Title: Human serum small molecules across a race-walking session and recovery (negative-mode LC-MS)

Male student race walkers gave serum at four points: fasting before a morning race walk, immediately after it, three hours into recovery, and fasting the next morning, 22 hours after exercise. Serum extracts were profiled by untargeted reversed-phase LC-MS in negative ionisation mode, which favours fatty acids, organic acids and sulfated conjugates. During prolonged exercise, adipose tissue releases free fatty acids and glycerol to fuel muscle.

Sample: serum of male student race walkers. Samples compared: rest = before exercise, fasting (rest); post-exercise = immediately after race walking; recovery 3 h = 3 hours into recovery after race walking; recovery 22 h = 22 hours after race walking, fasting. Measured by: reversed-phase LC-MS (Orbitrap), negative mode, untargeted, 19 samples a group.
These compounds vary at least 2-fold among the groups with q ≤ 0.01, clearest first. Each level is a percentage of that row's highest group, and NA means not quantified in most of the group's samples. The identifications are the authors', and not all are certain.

metabolite	rest	post-exercise	recovery 3 h	recovery 22 h
Glycerol	32	100	40	30
5-HETE	40	100	26	47
Oleic acid	22	100	31	23
Corticosterone	37	100	15	53
2-Hydroxybutyric acid or 3-Hydroxybutyric acid	38	100	31	44
Linoleic acid	28	100	35	29
FA 20:1	28	100	41	34
Methylhexadecanoic acid	43	100	30	36
FA 17:1	33	100	39	29
3-Hydroxymyristic acid	52	100	41	51
FA 19:1	36	100	30	35
FA 12:1	38	100	20	25
Palmitic acid	34	100	43	40
Mannitol or Sorbitol	41	100	59	22
FA 22:2	33	100	35	41
FA 20:2	36	100	36	38
FA 24:6	37	100	20	37
Stearidonic acid	23	100	18	56
Methylmyristic acid	55	100	39	37
FA 20:3	42	100	38	43
FA 10:1	42	100	36	54
Dodecanedioic acid	43	100	26	47
alpha-Linolenic acid	46	100	51	38
FA 16:2	43	100	39	36
Hexadecanedioic acid	41	100	54	37
Docosapentaenoic acid	50	100	41	60
Daidzein	33	37	37	100
4-Methylcatechol sulfate	40	48	29	100
Tetradecanedioic acid	35	100	37	49

Nearly all varying rows peak immediately after exercise. These include glycerol, many saturated and unsaturated free fatty acids, hydroxybutyric acid and dicarboxylic acids, a pattern typical of exercise-driven lipolysis and fatty acid oxidation. Corticosterone also peaks at this point. Daidzein and 4-methylcatechol sulfate peak the next morning, and both are most likely of dietary origin.